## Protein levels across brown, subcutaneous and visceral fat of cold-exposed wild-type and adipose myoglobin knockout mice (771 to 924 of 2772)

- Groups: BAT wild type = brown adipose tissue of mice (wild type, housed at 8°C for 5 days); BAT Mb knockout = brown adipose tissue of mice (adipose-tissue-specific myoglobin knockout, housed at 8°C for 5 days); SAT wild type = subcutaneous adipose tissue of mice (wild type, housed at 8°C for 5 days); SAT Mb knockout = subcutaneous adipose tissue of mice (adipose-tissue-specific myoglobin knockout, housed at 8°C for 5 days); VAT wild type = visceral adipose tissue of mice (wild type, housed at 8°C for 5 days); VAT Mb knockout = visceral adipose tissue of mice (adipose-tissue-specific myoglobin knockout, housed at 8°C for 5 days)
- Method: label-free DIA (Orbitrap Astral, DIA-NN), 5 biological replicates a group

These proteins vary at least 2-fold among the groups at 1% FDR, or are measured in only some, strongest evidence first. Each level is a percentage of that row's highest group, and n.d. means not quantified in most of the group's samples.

| symbol | protein id | protein name | BAT wild type | BAT Mb knockout | SAT wild type | SAT Mb knockout | VAT wild type | VAT Mb knockout |
| --- | --- | --- | --- | --- | --- | --- | --- | --- |
| Nolc1 | E9Q5C9 | Nucleolar and coiled-body phosphoprotein 1 | 100 | 89 | 28 | 27 | 30 | 29 |
| Mcrip1 | Q3UGS4 | Mapk-regulated corepressor-interacting protein 1 | 22 | 30 | 85 | 100 | 87 | 87 |
| Nipsnap1 | O55125 | Protein NipSnap homolog 1 | 100 | 91 | 19 | 22 | 17 | 15 |
| Adck5 | Q80V03 | Uncharacterized aarF domain-containing protein kinase 5 | 100 | 73 | 17 | 21 | 18 | 20 |
| Plbd1 | Q8VCI0 | Phospholipase B-like 1 | 100 | 86 | 25 | 26 | 22 | 24 |
| Folh1 | O35409 | Glutamate carboxypeptidase 2 | 20 | 19 | 56 | 69 | 87 | 100 |
| Hddc2 | Q3SXD3 | 5'-deoxynucleotidase HDDC2 | 99 | 100 | 19 | 25 | 22 | 25 |
| Mtarc1 | Q9CW42 | Mitochondrial amidoxime-reducing component 1 | 14 | 18 | 66 | 91 | 78 | 100 |
| Clec3b | P43025 | Tetranectin | 24 | 21 | 87 | 100 | 65 | 90 |
| Rpl29 | P47915 | Large ribosomal subunit protein eL29 | 100 | 94 | 22 | 16 | 25 | 19 |
| F13a1 | Q8BH61 | Coagulation factor XIII A chain | 29 | 24 | 100 | 100 | 77 | 73 |
| Lyrm1 | Q9CQB7 | LYR motif-containing protein 1 | 100 | 92 | 23 | 20 | 25 | 29 |
| Acot4 | Q8BWN8 | Peroxisomal succinyl-coenzyme A thioesterase | 89 | 100 | 28 | 28 | 18 | 15 |
| Etfrf1 | Q91V16 | Electron transfer flavoprotein regulatory factor 1 | 100 | 65 | 19 | 13 | 17 | 17 |
| Col6a6 | Q8C6K9 | Collagen alpha-6(VI) chain | 11 | 9 | 27 | 25 | 100 | 57 |
| Mmrn2 | A6H6E2 | Multimerin-2 | 100 | 93 | 28 | 27 | 25 | 24 |
| Slc6a6 | O35316 | Sodium- and chloride-dependent taurine transporter | 100 | 82 | 20 | 16 | 15 | 14 |
| Mrpl30 | Q9D7N6 | Large ribosomal subunit protein uL30m | 93 | 100 | 16 | 17 | 17 | 17 |
| Isoc2a | P85094 | Isochorismatase domain-containing protein 2A | 100 | 87 | 24 | 26 | 31 | 35 |
| H2-D1 | P01899 | H-2 class I histocompatibility antigen, D-B alpha chain | 27 | 27 | 100 | 87 | 85 | 91 |
| Cox7a2 | P48771 | Cytochrome c oxidase subunit 7A2, mitochondrial | 100 | 89 | 22 | 18 | 18 | 16 |
| Bcat1 | P24288 | Branched-chain-amino-acid aminotransferase, cytosolic | 12 | 14 | 99 | 100 | 50 | 65 |
| Adra1a | P97718 | Alpha-1A adrenergic receptor | 97 | 100 | 23 | 25 | 16 | 18 |
| P3h1 | Q3V1T4 | Prolyl 3-hydroxylase 1 | 21 | 24 | 65 | 88 | 81 | 100 |
| Hspa4l | P48722 | Heat shock 70 kDa protein 4L | 100 | 91 | 26 | 26 | 28 | 28 |
| Maip1 | Q8BHE8 | m-AAA protease-interacting protein 1, mitochondrial | 100 | 97 | 27 | 23 | 22 | 22 |
| Tfrc | Q62351 | Transferrin receptor protein 1 | 92 | 100 | 25 | 26 | 22 | 22 |
| Tmem43 | Q9DBS1 | Transmembrane protein 43 | 22 | 20 | 100 | 91 | 91 | 80 |
| Itga7 | Q61738 | Integrin alpha-7 | 28 | 26 | 100 | 100 | 89 | 95 |
| Rarres2 | Q9DD06 | Retinoic acid receptor responder protein 2 | 24 | 23 | 72 | 72 | 100 | 92 |
| Itprid2 | Q922B9 | Protein ITPRID2 | 86 | 100 | 29 | 30 | 33 | 32 |
| Aldh5a1 | Q8BWF0 | Succinate-semialdehyde dehydrogenase, mitochondrial | 100 | 81 | 21 | 19 | 20 | 20 |
| G3bp2 | P97379 | Ras GTPase-activating protein-binding protein 2 | 95 | 100 | 24 | 29 | 24 | 22 |
| Noa1 | Q9JJG9 | Nitric oxide-associated protein 1 | 99 | 100 | 29 | 31 | 25 | 21 |
| Folr2 | Q05685 | Folate receptor beta | 16 | 11 | 57 | 62 | 85 | 100 |
| Serhl | Q9EPB5 | Serine hydrolase-like protein | 96 | 100 | 41 | 34 | 25 | 30 |
| Naa20 | P61600 | N-alpha-acetyltransferase 20 | 100 | 94 | 29 | 28 | 25 | 28 |
| Gpi | P06745 | Glucose-6-phosphate isomerase | 100 | 87 | 39 | 32 | 30 | 28 |
| Zeb2 | Q9R0G7 | Zinc finger E-box-binding homeobox 2 | 21 | 23 | 100 | 95 | 76 | 91 |
| Mccc2 | Q3ULD5 | Methylcrotonoyl-CoA carboxylase beta chain, mitochondrial | 100 | 91 | 32 | 27 | 21 | 22 |
| Slc25a4 | P48962 | ADP/ATP translocase 1 | 97 | 100 | 34 | 28 | 26 | 29 |
| Sumf2 | Q8BPG6 | Inactive C-alpha-formylglycine-generating enzyme 2 | 23 | 25 | 100 | 89 | 92 | 83 |
| Arpc1a | Q9R0Q6 | Actin-related protein 2/3 complex subunit 1A | 84 | 100 | 27 | 28 | 27 | 24 |
| Cpne2 | P59108 | Copine-2 | 26 | 22 | 90 | 100 | 97 | 91 |
| Cmtm4 | Q8CJ61 | CKLF-like MARVEL transmembrane domain-containing protein 4 | 96 | 100 | 29 | 32 | 22 | 23 |
| Fer | P70451 | Tyrosine-protein kinase Fer | 32 | 33 | 100 | 94 | 90 | 89 |
| Tspan18 | Q80WR1 | Tetraspanin-18 | 100 | 82 | 17 | 18 | 17 | 19 |
| Cgrrf1 | Q8BMJ7 | Cell growth regulator with RING finger domain protein 1 | 96 | 100 | 23 | 25 | 28 | 25 |
| Sdc4 | O35988 | Syndecan-4 | 84 | 100 | 11 | 15 | 13 | 11 |
| Dock10 | Q8BZN6 | Dedicator of cytokinesis protein 10 | 21 | 24 | 100 | 97 | 82 | 90 |
| Xrcc5 | P27641 | X-ray repair cross-complementing protein 5 | 26 | 31 | 86 | 99 | 94 | 100 |
| Pak1ip1 | Q9DCE5 | p21-activated protein kinase-interacting protein 1 | 100 | 98 | 25 | 30 | 31 | 28 |
| Rrm1 | P07742 | Ribonucleoside-diphosphate reductase large subunit | 100 | 99 | 25 | 26 | 29 | 29 |
| Extl3 | Q9WVL6 | Exostosin-like 3 | 31 | 27 | 100 | 100 | 75 | 88 |
| Parp9 | Q8CAS9 | Protein mono-ADP-ribosyltransferase PARP9 | 31 | 31 | 100 | 93 | 88 | 90 |
| Nagk | Q9QZ08 | N-acetyl-D-glucosamine kinase | 27 | 24 | 69 | 66 | 100 | 90 |
| Crtap | Q9CYD3 | Cartilage-associated protein | 23 | 24 | 81 | 95 | 80 | 100 |
| Pkp2 | Q9CQ73 | Plakophilin-2 | 18 | 18 | 80 | 72 | 100 | 79 |
| Dhrs4 | Q99LB2 | Dehydrogenase/reductase SDR family member 4 | 88 | 100 | 25 | 24 | 21 | 22 |
| Dnlz | Q9D113 | DNL-type zinc finger protein | 84 | 100 | 27 | 24 | 21 | 23 |
| Cers4 | Q9D6J1 | Ceramide synthase 4 | 21 | 28 | 100 | 99 | 73 | 96 |
| Mtg1 | Q8R2R6 | Mitochondrial ribosome-associated GTPase 1 | 95 | 100 | 35 | 36 | 24 | 25 |
| Dmac2l | Q9CRA7 | ATP synthase subunit s, mitochondrial | 100 | 93 | 27 | 25 | 25 | 27 |
| Tbcd | Q8BYA0 | Tubulin-specific chaperone D | 33 | 33 | 100 | 94 | 80 | 91 |
| Tars2 | Q3UQ84 | Threonine--tRNA ligase, mitochondrial | 100 | 94 | 30 | 32 | 29 | 30 |
| Mecp2 | Q9Z2D6 | Methyl-CpG-binding protein 2 | 100 | 93 | 21 | 18 | 52 | 35 |
| Agrn | A2ASQ1 | Agrin | 100 | 94 | 25 | 23 | 35 | 29 |
| Slc22a3 | Q9WTW5 | Solute carrier family 22 member 3 | 25 | 28 | 100 | 78 | 74 | 90 |
| Mfn2 | Q80U63 | Mitofusin-2 | 95 | 100 | 39 | 37 | 35 | 31 |
| Acly | Q91V92 | ATP-citrate synthase | 97 | 100 | 16 | 25 | 26 | 29 |
| Ank2 | Q8C8R3 | Ankyrin-2 | 100 | 97 | 35 | 32 | 27 | 27 |
| Retsat | Q64FW2 | All-trans-retinol 13,14-reductase | 88 | 100 | 34 | 30 | 21 | 23 |
| Tomm22 | Q9CPQ3 | Mitochondrial import receptor subunit TOM22 homolog | 100 | 72 | 22 | 23 | 21 | 28 |
| Rpl17 | Q9CPR4 | Large ribosomal subunit protein uL22 | 97 | 100 | 27 | 28 | 29 | 24 |
| Ctso | Q8BM88 | Cathepsin O | 27 | 26 | 97 | 98 | 100 | 83 |
| Vim | P20152 | Vimentin | 28 | 24 | 77 | 76 | 77 | 100 |
| Fam210b | Q9D8B6 | Protein FAM210B, mitochondrial | 100 | 87 | 20 | 18 | 15 | 17 |
| Poglut3 | G5E897 | Protein O-glucosyltransferase 3 | 29 | 29 | 100 | 100 | 91 | 82 |
| Fads1 | Q920L1 | Acyl-CoA (8-3)-desaturase | 23 | 20 | 100 | 64 | 62 | 71 |
| Erap1 | Q9EQH2 | Endoplasmic reticulum aminopeptidase 1 | 30 | 30 | 100 | 86 | 80 | 81 |
| Msi2 | Q920Q6 | RNA-binding protein Musashi homolog 2 | 100 | 90 | 37 | 39 | 31 | 31 |
| Tmem63b | Q3TWI9 | Mechanosensitive cation channel TMEM63B | 100 | 87 | 36 | 33 | 23 | 30 |
| Lgals3 | P16110 | Galectin-3 | 8 | 13 | 23 | 42 | 100 | 76 |
| Gda | Q9R111 | Guanine deaminase | 32 | 33 | 91 | 97 | 91 | 100 |
| Isoc2b | Q9DCC7 | Isochorismatase domain-containing protein 2B | 87 | 100 | 23 | 23 | 25 | 29 |
| Gbe1 | Q9D6Y9 | 1,4-alpha-glucan-branching enzyme | 96 | 100 | 35 | 33 | 28 | 26 |
| Cd68 | P31996 | Macrosialin | 9 | 7 | 25 | 26 | 79 | 100 |
| Mtus1 | Q5HZI1 | Microtubule-associated tumor suppressor 1 homolog | 100 | 97 | 29 | 31 | 25 | 25 |
| Efr3b | Q6ZQ18 | Protein EFR3 homolog B | 92 | 100 | 21 | 19 | 24 | 30 |
| Sfxn3 | Q91V61 | Sideroflexin-3 | 27 | 26 | 84 | 76 | 98 | 100 |
| Parp14 | Q2EMV9 | Protein mono-ADP-ribosyltransferase PARP14 | 34 | 32 | 100 | 100 | 92 | 94 |
| Abhd6 | Q8R2Y0 | Monoacylglycerol lipase ABHD6 | 100 | 96 | 40 | 38 | 25 | 30 |
| Plvap | Q91VC4 | Plasmalemma vesicle-associated protein | 29 | 28 | 97 | 87 | 87 | 100 |
| Cdh2 | P15116 | Cadherin-2 | 100 | 97 | 40 | 27 | 12 | 11 |
| Fam136a | Q9CR98 | Protein FAM136A | 100 | 96 | 23 | 21 | 28 | 20 |
| Trpv2 | Q9WTR1 | Transient receptor potential cation channel subfamily V member 2 | 25 | 22 | 65 | 64 | 100 | 93 |
| Pcnp | Q6P8I4 | PEST proteolytic signal-containing nuclear protein | 89 | 100 | 21 | 25 | 45 | 27 |
| Lrpap1 | P55302 | Alpha-2-macroglobulin receptor-associated protein | 28 | 24 | 56 | 60 | 82 | 100 |
| Nherf2 | Q9JHL1 | Na(+)/H(+) exchange regulatory cofactor NHE-RF2 | 100 | 94 | 35 | 28 | 38 | 31 |
| Dhrs11 | Q3U0B3 | Dehydrogenase/reductase SDR family member 11 | 92 | 100 | 26 | 23 | 24 | 21 |
| Rpl39 | P62892 | Large ribosomal subunit protein eL39 | 95 | 100 | 11 | 25 | 12 | 22 |
| Oxsm | Q9D404 | 3-oxoacyl-[acyl-carrier-protein] synthase, mitochondrial | 95 | 100 | 24 | 29 | 25 | 25 |
| Nap1l1 | P28656 | Nucleosome assembly protein 1-like 1 | 26 | 25 | 86 | 100 | 87 | 84 |
| Fmo5 | P97872 | Flavin-containing monooxygenase 5 | 21 | 21 | 100 | 82 | 70 | 62 |
| Tst | P52196 | Thiosulfate sulfurtransferase | 100 | 89 | 25 | 21 | 15 | 15 |
| Aoc3 | O70423 | Amine oxidase [copper-containing] 3 | 20 | 19 | 100 | 83 | 62 | 70 |
| Hyal1 | Q91ZJ9 | Hyaluronidase-1 | 81 | 100 | 17 | 20 | 26 | 23 |
| Eif2b4 | Q61749 | Translation initiation factor eIF2B subunit delta | 91 | 100 | 29 | 30 | 27 | 25 |
| Phactr4 | Q501J7 | Phosphatase and actin regulator 4 | 100 | 99 | 27 | 32 | 38 | 23 |
| Wdr73 | Q9CWR1 | Integrator complex assembly factor WDR73 | 100 | 91 | 32 | 32 | 30 | 24 |
| Sephs2 | P97364 | Selenide, water dikinase 2 | 97 | 100 | 30 | 29 | 21 | 20 |
| Rpl27 | P61358 | Large ribosomal subunit protein eL27 | 89 | 100 | 22 | 29 | 23 | 27 |
| Atg2a | Q6P4T0 | Autophagy-related protein 2 homolog A | 84 | 100 | 29 | 28 | 31 | 28 |
| Gys2 | Q8VCB3 | Glycogen [starch] synthase, liver | 100 | 91 | 28 | 41 | 22 | 29 |
| Ak2 | Q9WTP6 | Adenylate kinase 2, mitochondrial | 100 | 79 | 29 | 29 | 30 | 28 |
| Podxl | Q9R0M4 | Podocalyxin | 100 | 97 | 34 | 28 | 34 | 31 |
| Dcxr | Q91X52 | L-xylulose reductase | 30 | 30 | 78 | 100 | 85 | 84 |
| Tkt | P40142 | Transketolase | 100 | 97 | 29 | 31 | 29 | 32 |
| Far1 | Q922J9 | Fatty acyl-CoA reductase 1 | 29 | 35 | 89 | 82 | 100 | 97 |
| Ddah1 | Q9CWS0 | N(G),N(G)-dimethylarginine dimethylaminohydrolase 1 | 24 | 18 | 64 | 96 | 93 | 100 |
| Papss2 | O88428 | Bifunctional 3'-phosphoadenosine 5'-phosphosulfate synthase 2 | 26 | 24 | 100 | 92 | 67 | 64 |
| Cyp2u1 | Q9CX98 | Cytochrome P450 2U1 | 97 | 100 | 33 | 30 | 25 | 25 |
| Fam3a | Q9D8T0 | Protein FAM3A | 29 | 23 | 100 | 87 | 60 | 76 |
| Ap3m2 | Q8R2R9 | AP-3 complex subunit mu-2 | 28 | 25 | 100 | 94 | 83 | 80 |
| Vcl | Q64727 | Vinculin | 34 | 29 | 100 | 76 | 81 | 74 |
| Znrd2 | P56873 | Protein ZNRD2 | 95 | 100 | 23 | 18 | 46 | 19 |
| Ptk2b | Q9QVP9 | Protein-tyrosine kinase 2-beta | 25 | 27 | 70 | 73 | 100 | 85 |
| Shmt1 | P50431 | Serine hydroxymethyltransferase, cytosolic | 100 | 84 | 16 | 14 | 14 | 14 |
| Sgpl1 | Q8R0X7 | Sphingosine-1-phosphate lyase 1 | 100 | 86 | 29 | 29 | 33 | 36 |
| Gstt1 | Q64471 | Glutathione S-transferase theta-1 | 22 | 25 | 100 | 70 | 51 | 58 |
| Ehd3 | Q9QXY6 | EH domain-containing protein 3 | 27 | 23 | 81 | 77 | 84 | 100 |
| Mlkl | Q9D2Y4 | Mixed lineage kinase domain-like protein | 30 | 34 | 83 | 83 | 88 | 100 |
| Cirbp | P60824 | Cold-inducible RNA-binding protein | 17 | 12 | 100 | 67 | 62 | 53 |
| Trim2 | Q9ESN6 | Tripartite motif-containing protein 2 | 100 | 89 | 21 | 26 | 24 | 23 |
| Alg2 | Q9DBE8 | Alpha-1,3/1,6-mannosyltransferase ALG2 | 29 | 30 | 100 | 85 | 78 | 84 |
| Snrk | Q8VDU5 | SNF-related serine/threonine-protein kinase | 97 | 100 | 29 | 30 | 25 | 28 |
| Gulp1 | Q8K2A1 | PTB domain-containing engulfment adapter protein 1 | 22 | 24 | 100 | 61 | 53 | 55 |
| Q91V76 | Q91V76 | Ester hydrolase C11orf54 homolog | 100 | 97 | 37 | 34 | 32 | 33 |
| Dnm1 | P39053 | Dynamin-1 | 29 | 20 | 100 | 85 | 74 | 79 |
| Sft2d3 | Q9CSV6 | Vesicle transport protein SFT2C | 100 | 84 | 28 | 28 | 18 | 24 |
| Hexim1 | Q8R409 | Protein HEXIM1 | 100 | 89 | 27 | 19 | 27 | 31 |
| Mapre3 | Q6PER3 | Microtubule-associated protein RP/EB family member 3 | 100 | 89 | 26 | 18 | 25 | 21 |
| Noct | O35710 | Nocturnin | 100 | 84 | 27 | 29 | 22 | 22 |
| Pdxp | P60487 | Chronophin | 22 | 20 | 100 | 85 | 63 | 58 |
| Tap1 | P21958 | Antigen peptide transporter 1 | 32 | 34 | 100 | 97 | 76 | 90 |
| Dok2 | O70469 | Docking protein 2 | 13 | 20 | 38 | 46 | 100 | 86 |
| Sgpp1 | Q9JI99 | Sphingosine-1-phosphate phosphatase 1 | 21 | 22 | 71 | 81 | 88 | 100 |
| Rpl13 | P47963 | Large ribosomal subunit protein eL13 | 96 | 100 | 28 | 31 | 27 | 32 |
| Ptrh2 | Q8R2Y8 | Peptidyl-tRNA hydrolase 2, mitochondrial | 100 | 99 | 35 | 35 | 28 | 30 |
| Ptpre | P49446 | Receptor-type tyrosine-protein phosphatase epsilon | 28 | 22 | 92 | 93 | 93 | 100 |
| Fbln5 | Q9WVH9 | Fibulin-5 | 25 | 23 | 70 | 73 | 100 | 98 |
| Ehhadh | Q9DBM2 | Peroxisomal bifunctional enzyme | 100 | 92 | 40 | 27 | 23 | 24 |
| Angptl4 | Q9Z1P8 | Angiopoietin-related protein 4 | 25 | 30 | 69 | 86 | 87 | 100 |
| Lxn | P70202 | Latexin | 24 | 26 | 70 | 78 | 84 | 100 |